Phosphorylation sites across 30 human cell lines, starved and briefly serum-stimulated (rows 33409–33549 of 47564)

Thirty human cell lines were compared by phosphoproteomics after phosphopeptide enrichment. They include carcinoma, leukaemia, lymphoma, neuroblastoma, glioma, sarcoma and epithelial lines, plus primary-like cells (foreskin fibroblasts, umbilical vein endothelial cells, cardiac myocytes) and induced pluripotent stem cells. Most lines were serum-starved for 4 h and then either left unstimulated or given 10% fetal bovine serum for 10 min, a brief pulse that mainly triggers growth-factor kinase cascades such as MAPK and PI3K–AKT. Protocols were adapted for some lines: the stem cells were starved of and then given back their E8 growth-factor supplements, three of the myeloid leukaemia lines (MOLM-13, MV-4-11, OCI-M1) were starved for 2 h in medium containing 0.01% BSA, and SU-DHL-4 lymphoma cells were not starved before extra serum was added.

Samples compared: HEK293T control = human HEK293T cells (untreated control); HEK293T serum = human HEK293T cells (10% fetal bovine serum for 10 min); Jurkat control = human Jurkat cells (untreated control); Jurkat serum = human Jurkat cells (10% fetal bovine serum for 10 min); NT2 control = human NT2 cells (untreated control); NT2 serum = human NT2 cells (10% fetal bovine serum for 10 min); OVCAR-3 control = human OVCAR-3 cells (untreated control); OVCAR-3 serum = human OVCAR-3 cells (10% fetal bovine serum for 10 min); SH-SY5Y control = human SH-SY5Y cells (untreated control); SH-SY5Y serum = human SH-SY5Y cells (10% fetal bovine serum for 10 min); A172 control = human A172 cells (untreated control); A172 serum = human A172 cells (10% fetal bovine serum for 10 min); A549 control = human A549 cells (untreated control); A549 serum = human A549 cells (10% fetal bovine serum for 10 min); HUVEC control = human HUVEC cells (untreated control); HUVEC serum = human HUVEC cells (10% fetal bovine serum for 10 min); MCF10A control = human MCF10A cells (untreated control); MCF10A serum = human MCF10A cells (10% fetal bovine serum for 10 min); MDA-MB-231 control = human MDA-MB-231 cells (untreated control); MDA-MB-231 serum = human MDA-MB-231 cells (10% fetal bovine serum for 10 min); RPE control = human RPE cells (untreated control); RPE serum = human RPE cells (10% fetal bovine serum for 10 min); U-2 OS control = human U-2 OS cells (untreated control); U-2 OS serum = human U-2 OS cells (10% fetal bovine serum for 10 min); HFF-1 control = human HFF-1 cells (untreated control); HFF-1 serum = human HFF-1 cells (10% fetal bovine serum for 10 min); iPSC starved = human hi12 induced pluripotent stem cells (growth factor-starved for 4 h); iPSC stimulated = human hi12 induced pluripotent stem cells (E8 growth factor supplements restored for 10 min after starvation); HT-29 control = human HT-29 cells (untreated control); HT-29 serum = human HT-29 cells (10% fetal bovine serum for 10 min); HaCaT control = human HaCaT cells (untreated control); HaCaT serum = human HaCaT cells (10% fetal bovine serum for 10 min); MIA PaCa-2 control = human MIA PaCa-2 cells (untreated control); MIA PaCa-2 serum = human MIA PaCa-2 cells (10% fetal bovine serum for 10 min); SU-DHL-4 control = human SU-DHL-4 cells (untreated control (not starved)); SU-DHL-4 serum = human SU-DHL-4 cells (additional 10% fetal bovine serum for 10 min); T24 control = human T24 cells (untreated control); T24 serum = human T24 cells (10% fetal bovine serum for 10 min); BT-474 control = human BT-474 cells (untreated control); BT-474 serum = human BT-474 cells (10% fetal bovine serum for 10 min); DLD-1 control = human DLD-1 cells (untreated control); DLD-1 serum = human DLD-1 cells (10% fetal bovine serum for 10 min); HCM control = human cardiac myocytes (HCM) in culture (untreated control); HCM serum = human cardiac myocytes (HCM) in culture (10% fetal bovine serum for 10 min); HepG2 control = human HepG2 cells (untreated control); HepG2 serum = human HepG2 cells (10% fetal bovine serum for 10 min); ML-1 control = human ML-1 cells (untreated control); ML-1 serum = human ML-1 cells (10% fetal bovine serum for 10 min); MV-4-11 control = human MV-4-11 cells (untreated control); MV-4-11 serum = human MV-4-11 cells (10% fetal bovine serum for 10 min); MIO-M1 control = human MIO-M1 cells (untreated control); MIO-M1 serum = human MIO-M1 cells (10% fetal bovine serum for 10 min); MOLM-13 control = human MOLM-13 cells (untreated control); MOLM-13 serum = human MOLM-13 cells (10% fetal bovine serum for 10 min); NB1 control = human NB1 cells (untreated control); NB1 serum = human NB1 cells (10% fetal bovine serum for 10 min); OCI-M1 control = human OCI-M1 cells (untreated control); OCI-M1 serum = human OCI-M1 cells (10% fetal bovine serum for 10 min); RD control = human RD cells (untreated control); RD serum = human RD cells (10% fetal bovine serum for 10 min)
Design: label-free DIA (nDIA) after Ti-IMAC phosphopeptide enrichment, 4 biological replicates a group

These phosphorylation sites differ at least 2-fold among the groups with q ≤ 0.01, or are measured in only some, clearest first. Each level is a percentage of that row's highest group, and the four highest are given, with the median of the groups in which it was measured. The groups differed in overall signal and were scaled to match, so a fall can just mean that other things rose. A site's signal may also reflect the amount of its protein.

Symbol,Site,Protein id,Description,Levels
AGPS,Y645,O00116,"Alkyldihydroxyacetonephosphate synthase, peroxisomal","NB1 control (100), NB1 serum (95), MV-4-11 control (4), MV-4-11 serum (4)"
TBC1D13,S135,Q9NVG8,TBC1 domain family member 13,"RD control (100), HepG2 serum (79), RD serum (43), HepG2 control (34), median of 8 (23)"
ANKRD26,S340,Q9UPS8,Ankyrin repeat domain-containing protein 26,"A172 control (100), OVCAR-3 control (80), A172 serum (77), OVCAR-3 serum (33), median of 12 (14)"
HIVEP2,S2040,P31629,Transcription factor HIVEP2,"MCF10A control (100), MCF10A serum (86), NB1 serum (62), NB1 control (42), median of 12 (18)"
CHAMP1,S260,Q96JM3,Chromosome alignment-maintaining phosphoprotein 1,"SU-DHL-4 serum (100), MOLM-13 control (34), SU-DHL-4 control (31), MOLM-13 serum (28), median of 18 (8)"
NR0B1,T328,P51843,Nuclear receptor subfamily 0 group B member 1,"A549 serum (100), A549 control (<1)"
CALM1,S82,P0DP23,Calmodulin-1,"SH-SY5Y serum (100), SH-SY5Y control (81), DLD-1 control (36), SU-DHL-4 serum (8), median of 8 (5)"
CHCHD6,S42,Q9BRQ6,MICOS complex subunit MIC25,"HepG2 control (100), MIO-M1 serum (17), OVCAR-3 serum (13), HCM serum (10), median of 12 (4)"
SHANK1,S1351,Q9Y566,SH3 and multiple ankyrin repeat domains protein 1,"NB1 serum (100), NB1 control (77), MDA-MB-231 serum (4), MDA-MB-231 control (1)"
TIAM1,S311,Q13009,Rho guanine nucleotide exchange factor TIAM1,"NB1 serum (100), NB1 control (88), MDA-MB-231 serum (76), U-2 OS serum (29), median of 20 (18)"
CARD10,S530,Q9BWT7,Caspase recruitment domain-containing protein 10,"T24 control (100), RPE serum (69), A549 control (66), A549 serum (40), median of 10 (16)"
SARG,T107,Q9BW04,Specifically androgen-regulated gene protein,"HaCaT serum (100), HaCaT control (99), HT-29 control (8), HT-29 serum (5)"
EFTUD2,T811,Q15029,116 kDa U5 small nuclear ribonucleoprotein component,"RD control (100), BT-474 control (93), RD serum (74), BT-474 serum (48), median of 8 (14)"
CSNK1D,S328,P48730,Casein kinase I isoform delta,"OVCAR-3 control (100), OVCAR-3 serum (67), SH-SY5Y control (57), HEK293T control (48), median of 18 (18)"
CECR2,S568,Q9BXF3,Chromatin remodeling regulator CECR2,"iPSC starved (100), iPSC stimulated (38), NT2 serum (6), NT2 control (<1)"
RASGRF2,S852,O14827,Ras-specific guanine nucleotide-releasing factor 2,"HepG2 control (100), HepG2 serum (96), HT-29 control (67), iPSC stimulated (64), median of 10 (56)"
ARVCF,S198,O00192,Splicing regulator ARVCF,"HT-29 control (100), HUVEC serum (92), U-2 OS control (88), HUVEC control (79), median of 16 (19)"
TFDP2,S42,Q14188,Transcription factor Dp-2,"Jurkat control (100), HEK293T control (94), HEK293T serum (81), Jurkat serum (80), median of 38 (34)"
NUMA1,S1601,Q14980,Nuclear mitotic apparatus protein 1,"RD control (100), RD serum (94), HFF-1 serum (71), SU-DHL-4 serum (51), median of 16 (24)"
SQSTM1,S403,Q13501,Sequestosome-1,"MCF10A serum (100), MCF10A control (78), T24 serum (17), OCI-M1 serum (15), median of 10 (9)"
CTDP1,S335,Q9Y5B0,RNA polymerase II subunit A C-terminal domain phosphatase,"SU-DHL-4 control (100), SU-DHL-4 serum (82), MV-4-11 control (15), MV-4-11 serum (12), median of 8 (11)"
NCKAP5,S17,O14513,Nck-associated protein 5,"OVCAR-3 serum (100), OVCAR-3 control (91), MCF10A control (88), MCF10A serum (79), median of 14 (14)"
SFR1,T58,Q86XK3,Swi5-dependent recombination DNA repair protein 1 homolog,"OVCAR-3 serum (100), OVCAR-3 control (79), T24 serum (78), MDA-MB-231 serum (71), median of 18 (11)"
KRT5,S582,P13647,"Keratin, type II cytoskeletal 5","HaCaT serum (100), HaCaT control (2)"
C1orf226,S73,A1L170,Uncharacterized protein C1orf226,"BT-474 control (100), BT-474 serum (56), HaCaT control (9), HaCaT serum (3)"
PKN1,T914,Q16512,Serine/threonine-protein kinase N1,"OCI-M1 control (100), OCI-M1 serum (31), MOLM-13 control (17), MOLM-13 serum (14), median of 10 (4)"
TACC1,S483,O75410,Transforming acidic coiled-coil-containing protein 1,"HepG2 serum (100), HepG2 control (71), DLD-1 serum (35), DLD-1 control (<1)"
SIPA1L2,S1538,Q9P2F8,Signal-induced proliferation-associated 1-like protein 2,"NB1 control (100), NB1 serum (55), NT2 control (53), ML-1 control (42), median of 8 (37)"
N4BP3,Y83,O15049,NEDD4-binding protein 3,"iPSC stimulated (100), iPSC starved (1)"
DAGLB,Y587,Q8NCG7,Diacylglycerol lipase-beta,"U-2 OS control (100), NB1 control (34), NB1 serum (32), MIA PaCa-2 serum (15), median of 8 (14)"
IRS2,T1202,Q9Y4H2,Insulin receptor substrate 2,"MDA-MB-231 serum (100), OVCAR-3 serum (89), ML-1 serum (83), RPE serum (54), median of 12 (34)"
MT1X,S8,P80297,Metallothionein-1X,"MV-4-11 control (100), MV-4-11 serum (93), MOLM-13 control (52), MOLM-13 serum (3)"
PPFIBP1,S561,Q86W92,Liprin-beta-1,"MIO-M1 serum (100), MIO-M1 control (28), HCM control (24), U-2 OS serum (4), median of 6 (4)"
BRIX1,Y254,Q8TDN6,Ribosome biogenesis protein BRX1 homolog,"MIA PaCa-2 serum (100), HEK293T control (75), MIA PaCa-2 control (74), HEK293T serum (71), median of 12 (19)"
NCOA2,S474,Q15596,Nuclear receptor coactivator 2,"HEK293T control (100), OCI-M1 serum (58), BT-474 serum (36), HEK293T serum (34), median of 12 (13)"
PRRC2B,S1483,Q5JSZ5,Protein PRRC2B,"MCF10A control (100), MCF10A serum (1)"
EPB41L4A,S310 and/or S314,Q9HCS5,Band 4.1-like protein 4A,"NT2 control (100), OVCAR-3 control (97), NT2 serum (62), OVCAR-3 serum (57), median of 8 (29)"
AHNAK2,S697,Q8IVF2,Protein AHNAK2,"HCM control (100), HCM serum (44), RPE control (38), MIO-M1 control (29), median of 10 (15)"
CLMN,S165,Q96JQ2,Calmin,"BT-474 serum (100), BT-474 control (<1)"
PARP1,S757,P09874,Poly [ADP-ribose] polymerase 1,"SU-DHL-4 control (100), SU-DHL-4 serum (47), HaCaT serum (5), HaCaT control (1)"
SYNM,S1107,O15061,Synemin,"NB1 serum (100), NB1 control (86), ML-1 serum (54), MIO-M1 serum (52), median of 10 (33)"
EPHA1,Y781,P21709,Ephrin type-A receptor 1,"MCF10A serum (100), BT-474 serum (85), OVCAR-3 serum (53), iPSC stimulated (44), median of 10 (33)"
SRRM2,S1658,Q9UQ35,Serine/arginine repetitive matrix protein 2,"SU-DHL-4 control (100), SU-DHL-4 serum (90), HepG2 serum (6), HepG2 control (4), median of 6 (4)"
PHTF1,S398,Q9UMS5,Protein PHTF1,"HUVEC control (100), HUVEC serum (85), NT2 control (21), NT2 serum (19), median of 10 (13)"
KIF1B,T1630,O60333,Kinesin-like protein KIF1B,"OVCAR-3 serum (100), Jurkat control (69), Jurkat serum (43), HepG2 serum (21), median of 14 (15)"
TOR4A,Y102,Q9NXH8,Torsin-4A,"MV-4-11 control (100), MV-4-11 serum (97), HUVEC serum (3), HUVEC control (2)"
RTKN,S115,Q9BST9,Rhotekin,"DLD-1 control (100), iPSC stimulated (26), OVCAR-3 control (25), HaCaT control (23), median of 22 (13)"
SHROOM4,S817,Q9ULL8,Protein Shroom4,"HUVEC control (100), HUVEC serum (66), MIO-M1 control (12), MIO-M1 serum (3)"
SSRP1,S673,Q08945,FACT complex subunit SSRP1,"SU-DHL-4 serum (100), SU-DHL-4 control (88), HaCaT control (4), HaCaT serum (2)"
PFN1,T65,P07737,Profilin-1,"HCM control (100), HUVEC control (94), MIO-M1 control (76), Jurkat control (61), median of 24 (45)"
CGNL1,T302,Q0VF96,Cingulin-like protein 1,"iPSC starved (100), MIO-M1 control (76), iPSC stimulated (55), HUVEC serum (54), median of 10 (44)"
IFI16,T123,Q16666,Gamma-interferon-inducible protein 16,"HaCaT control (100), HaCaT serum (82), SU-DHL-4 serum (21), SU-DHL-4 control (19), median of 8 (15)"
MIA3,S1745,Q5JRA6,Transport and Golgi organization protein 1 homolog,"NT2 control (100), SH-SY5Y control (73), SH-SY5Y serum (58), OVCAR-3 control (57), median of 14 (35)"
HDDC2,S45,Q7Z4H3,5'-deoxynucleotidase HDDC2,"OCI-M1 control (100), OCI-M1 serum (97), MOLM-13 serum (47), MOLM-13 control (26), median of 6 (26)"
BIN2,S273,Q9UBW5,Bridging integrator 2,"MV-4-11 serum (100), MOLM-13 serum (88), MV-4-11 control (80), MOLM-13 control (75), median of 8 (19)"
KIF24,S891,Q5T7B8,Kinesin-like protein KIF24,"OVCAR-3 serum (100), OVCAR-3 control (83), Jurkat control (15), Jurkat serum (4)"
SYNPO,S839,Q8N3V7,Synaptopodin,"HUVEC control (100), RPE control (94), HUVEC serum (88), HFF-1 control (87), median of 10 (58)"
MADD,S237,Q8WXG6,MAP kinase-activating death domain protein,"HaCaT serum (100), HaCaT control (4), MV-4-11 control (2), MV-4-11 serum (<1)"
NEDD1,S426,Q8NHV4,Protein NEDD1,"OVCAR-3 serum (100), MOLM-13 serum (72), T24 serum (52), MOLM-13 control (47), median of 8 (43)"
STK10,S844,O94804,Serine/threonine-protein kinase 10,"iPSC starved (100), iPSC stimulated (62), MCF10A serum (5), MCF10A control (<1)"
SH3RF1,S804,Q7Z6J0,E3 ubiquitin-protein ligase SH3RF1,"HaCaT serum (100), HT-29 serum (66), HaCaT control (49), HT-29 control (30), median of 8 (11)"
TRIO,S1655,O75962,Triple functional domain protein,"RPE control (100), RPE serum (85), U-2 OS control (84), U-2 OS serum (59), median of 26 (27)"
SYNPO2,Y735,Q9UMS6,Synaptopodin-2,"HFF-1 control (100), A549 control (27), NB1 control (26), HFF-1 serum (22), median of 14 (8)"
PEBP1,S185,P30086,Phosphatidylethanolamine-binding protein 1,"MIO-M1 serum (100), HepG2 serum (94), HepG2 control (86), NT2 serum (75), median of 28 (22)"
MAGI2,T1089,Q86UL8,"Membrane-associated guanylate kinase, WW and PDZ domain-containing protein 2","ML-1 serum (100), SH-SY5Y serum (24), ML-1 control (22), SH-SY5Y control (2)"
MAPK13,T265,O15264,Mitogen-activated protein kinase 13,"HT-29 control (100), HT-29 serum (62), DLD-1 serum (56), BT-474 control (56), median of 14 (34)"
NDUFB10,S145,O96000,NADH dehydrogenase [ubiquinone] 1 beta subcomplex subunit 10,"OVCAR-3 serum (100), OVCAR-3 control (63), iPSC starved (35), NT2 serum (35), median of 10 (23)"
RABAC1,T41,Q9UI14,Prenylated Rab acceptor protein 1,"MIO-M1 serum (100), ML-1 serum (80), ML-1 control (66), MIA PaCa-2 serum (61), median of 14 (20)"
MAP4K4,S1220,O95819,Mitogen-activated protein kinase kinase kinase kinase 4,"HCM control (100), RD control (76), RD serum (64), HCM serum (55), median of 8 (11)"
TMC7,S72,Q7Z402,Transmembrane channel-like protein 7,"HT-29 control (100), HT-29 serum (82), HepG2 control (40), HepG2 serum (3)"
S100A14,S73,Q9HCY8,Protein S100-A14,"MCF10A control (100), MCF10A serum (55), HaCaT serum (20), HaCaT control (14), median of 6 (14)"
MINK1,Y706,Q8N4C8,Misshapen-like kinase 1,"MV-4-11 control (100), MOLM-13 control (90), MV-4-11 serum (74), MCF10A control (72), median of 18 (25)"
JPH1,S585,Q9HDC5,Junctophilin-1,"OVCAR-3 serum (100), OVCAR-3 control (90), HEK293T serum (90), MCF10A serum (73), median of 14 (32)"
JCAD,S723,Q9P266,Junctional cadherin 5-associated protein,"HFF-1 serum (100), HCM serum (19), MIO-M1 serum (14), HUVEC serum (5), median of 8 (3)"
GOT1,S138,P17174,"Aspartate aminotransferase, cytoplasmic","HepG2 serum (100), HepG2 control (92), MCF10A control (61), MCF10A serum (58), median of 8 (34)"
RELL2,S187,Q8NC24,RELT-like protein 2,"Jurkat control (100), Jurkat serum (63), SH-SY5Y control (57), SH-SY5Y serum (35), median of 8 (25)"
MTSS1,S316,O43312,Protein MTSS 1,"HCM serum (100), HCM control (75), MCF10A serum (67), HepG2 serum (30), median of 8 (16)"
ADD2,S517,P35612,Beta-adducin,"NB1 serum (100), MIO-M1 control (68), NB1 control (61), MIO-M1 serum (34), median of 6 (34)"
RIMS3,S104,Q9UJD0,Regulating synaptic membrane exocytosis protein 3,"NB1 serum (100), NB1 control (46), NT2 control (29), SH-SY5Y serum (27), median of 10 (22)"
GNG4,S12,P50150,Guanine nucleotide-binding protein G(I)/G(S)/G(O) subunit gamma-4,"NB1 serum (100), NB1 control (76), SH-SY5Y control (57), SH-SY5Y serum (51), median of 8 (17)"
RBM20,T1104,Q5T481,RNA-binding protein 20,"NB1 control (100), NB1 serum (93), SH-SY5Y serum (33), SH-SY5Y control (31), median of 8 (18)"
FER,S423,P16591,Tyrosine-protein kinase Fer,"SH-SY5Y control (100), HepG2 serum (55), HepG2 control (47), SH-SY5Y serum (39), median of 14 (15)"
CCT8,S150,P50990,T-complex protein 1 subunit theta,"MV-4-11 serum (100), DLD-1 serum (90), DLD-1 control (79), RD control (70), median of 8 (61)"
CREBBP,S2356,Q92793,CREB-binding protein,"HUVEC control (100), NB1 serum (58), SU-DHL-4 control (32), SU-DHL-4 serum (30), median of 16 (13)"
TNFRSF8,S452,P28908,Tumor necrosis factor receptor superfamily member 8,"NT2 control (100), Jurkat control (55), NT2 serum (30), Jurkat serum (11), median of 8 (9)"
DNMT3B,S320,Q9UBC3,DNA (cytosine-5)-methyltransferase 3B,"iPSC stimulated (100), iPSC starved (92), NT2 serum (9), NT2 control (4)"
PPP3CA,S498,Q08209,Protein phosphatase 3 catalytic subunit alpha,"MCF10A serum (100), T24 serum (86), ML-1 serum (82), ML-1 control (82), median of 14 (29)"
DUSP16,S506,Q9BY84,Dual specificity protein phosphatase 16,"NT2 serum (100), NT2 control (<1)"
PHF3,S1356,Q92576,PHD finger protein 3,"U-2 OS serum (100), HCM serum (100), HCM control (35), HT-29 serum (26), median of 8 (10)"
POF1B,S71,Q8WVV4,Protein POF1B,"HT-29 control (100), HT-29 serum (70), HaCaT serum (4), HaCaT control (3)"
PLCB2,S413,Q00722,"1-phosphatidylinositol 4,5-bisphosphate phosphodiesterase beta-2","OCI-M1 control (100), MV-4-11 control (93), MV-4-11 serum (67), OCI-M1 serum (61), median of 8 (13)"
ZNF592,S680,Q92610,Zinc finger protein 592,"HT-29 control (100), HT-29 serum (92), A549 control (79), A549 serum (77), median of 60 (44)"
ZC3H7B,S367,Q9UGR2,Zinc finger CCCH domain-containing protein 7B,"NB1 control (100), ML-1 serum (94), NB1 serum (93), ML-1 control (84), median of 26 (22)"
NSD1,S760,Q96L73,"Histone-lysine N-methyltransferase, H3 lysine-36 specific","MV-4-11 control (100), MV-4-11 serum (97), HaCaT serum (43), MOLM-13 serum (31), median of 6 (31)"
NAB1,S407,Q13506,NGFI-A-binding protein 1,"NB1 control (100), SH-SY5Y control (60), SH-SY5Y serum (33), MCF10A control (14), median of 6 (14)"
KMT2A,S165,Q03164,Histone-lysine N-methyltransferase 2A,"T24 serum (100), T24 control (93), Jurkat serum (50), MDA-MB-231 control (25), median of 10 (15)"
FAM135A,S454,Q9P2D6,Protein FAM135A,"iPSC stimulated (100), A549 serum (72), HUVEC serum (64), A549 control (47), median of 28 (17)"
DYNC1LI2,S487,O43237,Cytoplasmic dynein 1 light intermediate chain 2,"HCM serum (100), HT-29 serum (49), HCM control (45), HaCaT serum (27), median of 8 (21)"
GLS,S95,O94925,"Glutaminase kidney isoform, mitochondrial","ML-1 serum (100), ML-1 control (73), T24 control (49), HepG2 serum (28), median of 16 (13)"
ACTR10,S241,Q9NZ32,Actin-related protein 10,"HUVEC serum (100), NB1 serum (41), OVCAR-3 serum (34), NB1 control (32), median of 18 (15)"
SUMO1,S32,P63165,Small ubiquitin-related modifier 1,"MOLM-13 serum (100), MOLM-13 control (75), HepG2 serum (49), ML-1 control (42), median of 30 (17)"
SALL3,S919,Q9BXA9,Sal-like protein 3,"NT2 control (100), NT2 serum (89), iPSC starved (32), iPSC stimulated (31), median of 6 (31)"
UGDH,S275,O60701,UDP-glucose 6-dehydrogenase,"A549 control (100), HepG2 control (77), HepG2 serum (47), A549 serum (42), median of 6 (42)"
SRFBP1,T221,Q8NEF9,Serum response factor-binding protein 1,"iPSC stimulated (100), OVCAR-3 control (94), U-2 OS control (86), iPSC starved (79), median of 26 (25)"
MDN1,T4005,Q9NU22,Midasin,"HepG2 serum (100), SH-SY5Y serum (77), HepG2 control (59), SH-SY5Y control (42), median of 16 (18)"
TNS2,T910,Q63HR2,Tensin-2,"HFF-1 serum (100), HCM serum (40), ML-1 serum (38), HFF-1 control (25), median of 8 (23)"
RAB37,S19,Q96AX2,Ras-related protein Rab-37,"MV-4-11 control (100), MV-4-11 serum (89), Jurkat serum (29), Jurkat control (26), median of 8 (23)"
FAT2,S4254,Q9NYQ8,Protocadherin Fat 2,"OVCAR-3 control (100), OVCAR-3 serum (49), HaCaT control (48), HaCaT serum (10), median of 6 (10)"
SRP72,S3,O76094,Signal recognition particle subunit SRP72,"ML-1 control (100), BT-474 control (69), MDA-MB-231 control (51), OCI-M1 control (44), median of 18 (14)"
BRD8,S590,Q9H0E9,Bromodomain-containing protein 8,"MIA PaCa-2 serum (100), SU-DHL-4 control (55), OVCAR-3 control (41), MV-4-11 serum (23), median of 14 (5)"
ARAP2,S262,Q8WZ64,"Arf-GAP with Rho-GAP domain, ANK repeat and PH domain-containing protein 2","U-2 OS control (100), U-2 OS serum (95), MCF10A serum (27), MCF10A control (15), median of 8 (13)"
ATP8B1,S1223,O43520,Phospholipid-transporting ATPase IC,"HCM control (100), A549 serum (86), MDA-MB-231 serum (69), HCM serum (64), median of 18 (13)"
ROBO2,S1036,Q9HCK4,Roundabout homolog 2,"HFF-1 control (100), HFF-1 serum (31), OCI-M1 control (14), SH-SY5Y control (8), median of 8 (6)"
MATR3,S240,P43243,Matrin-3,"MV-4-11 control (100), MV-4-11 serum (38), HaCaT serum (5), HaCaT control (<1)"
AHNAK2,S1748,Q8IVF2,Protein AHNAK2,"ML-1 control (100), HCM serum (46), HCM control (33), ML-1 serum (31), median of 10 (18)"
HNRNPF,S54,P52597,Heterogeneous nuclear ribonucleoprotein F,"OCI-M1 control (100), OCI-M1 serum (99), SU-DHL-4 serum (18), SU-DHL-4 control (11), median of 6 (11)"
E2F8,S413,A0AVK6,Transcription factor E2F8,"SU-DHL-4 control (100), SU-DHL-4 serum (51), MOLM-13 serum (45), MOLM-13 control (35), median of 14 (17)"
ERBIN,S444,Q96RT1,Erbin,"U-2 OS serum (100), U-2 OS control (49), A172 control (40), A172 serum (35), median of 16 (9)"
SLC38A6,S4,Q8IZM9,Solute carrier family 38 member 6,"HCM serum (100), HCM control (96), RD serum (56), RD control (53), median of 6 (53)"
DLGAP4,S415,Q9Y2H0,Disks large-associated protein 4,"NT2 serum (100), NT2 control (95), iPSC starved (8), iPSC stimulated (6), median of 6 (6)"
SRPK3,S330,Q9UPE1,SRSF protein kinase 3,"RD serum (100), RD control (99), A172 control (86), A172 serum (68), median of 10 (31)"
IKBKB,T693,O14920,Inhibitor of nuclear factor kappa-B kinase subunit beta,"MIO-M1 serum (100), BT-474 control (30), HEK293T control (24), HEK293T serum (20), median of 8 (9)"
ABLIM3,S537,O94929,Actin-binding LIM protein 3,"MCF10A serum (100), MCF10A control (<1)"
TMEM94,S457,Q12767,Transmembrane protein 94,"OVCAR-3 serum (100), OVCAR-3 control (85), MIA PaCa-2 control (80), U-2 OS control (77), median of 12 (54)"
SOWAHB,S740,A6NEL2,Ankyrin repeat domain-containing protein SOWAHB,"DLD-1 control (100), OVCAR-3 control (50), DLD-1 serum (24), HT-29 control (19), median of 10 (11)"
XIRP1,S205,Q702N8,Xin actin-binding repeat-containing protein 1,"RD serum (100), HCM serum (93), RD control (87), HCM control (75), median of 8 (18)"
PDE4DIP,S740,Q5VU43,Myomegalin,"HUVEC serum (100), HUVEC control (62), HFF-1 control (34), ML-1 control (31), median of 16 (17)"
KDM3B,T1311,Q7LBC6,Lysine-specific demethylase 3B,"NB1 serum (100), RD serum (22), NB1 control (21), BT-474 control (18), median of 8 (16)"
MTCL1,T1675,Q9Y4B5,Microtubule cross-linking factor 1,"T24 control (100), T24 serum (61), MIA PaCa-2 control (53), HEK293T control (23), median of 6 (23)"
NCOR2,S2393,Q9Y618,Nuclear receptor corepressor 2,"HT-29 control (100), HT-29 serum (83), SH-SY5Y serum (38), OVCAR-3 control (26), median of 8 (18)"
PALLD,S595,Q8WX93,Palladin,"OVCAR-3 serum (100), OVCAR-3 control (91), MIO-M1 control (13), HFF-1 control (11), median of 6 (11)"
SLC2A13,S18,Q96QE2,Proton myo-inositol cotransporter,"MIO-M1 serum (100), HEK293T serum (45), HEK293T control (6), MIO-M1 control (<1)"
TMSB15A,S2,P0CG34,Thymosin beta-15A,"SH-SY5Y control (100), NT2 control (44), SH-SY5Y serum (43), HEK293T control (32), median of 12 (16)"
PHF3,S682,Q92576,PHD finger protein 3,"Jurkat control (100), HT-29 serum (66), OVCAR-3 serum (56), HT-29 control (49), median of 8 (36)"
GMIP,S441,Q9P107,GEM-interacting protein,"OCI-M1 control (100), OCI-M1 serum (78), HT-29 serum (12), HT-29 control (2)"
SPNS1,T24,Q9H2V7,Protein spinster homolog 1,"HCM serum (100), OCI-M1 serum (55), ML-1 serum (36), OCI-M1 control (35), median of 8 (27)"
VIPAS39,S68,Q9H9C1,Spermatogenesis-defective protein 39 homolog,"HCM serum (100), HFF-1 serum (53), HUVEC serum (28), RD serum (20), median of 10 (10)"
TENT4B,S49,Q8NDF8,Terminal nucleotidyltransferase 4B,"Jurkat serum (100), Jurkat control (98), HEK293T control (77), HEK293T serum (76), median of 34 (37)"
SUZ12,S384,Q15022,Polycomb protein SUZ12,"OVCAR-3 serum (100), T24 serum (96), BT-474 serum (42), OCI-M1 control (26), median of 8 (14)"
PPARGC1B,S643,Q86YN6,Peroxisome proliferator-activated receptor gamma coactivator 1-beta,"HEK293T control (100), BT-474 control (73), NT2 control (51), NT2 serum (50), median of 16 (11)"
FAM171A1,T412,Q5VUB5,Protein FAM171A1,"U-2 OS serum (100), RPE serum (73), HepG2 serum (37), A172 serum (36), median of 16 (17)"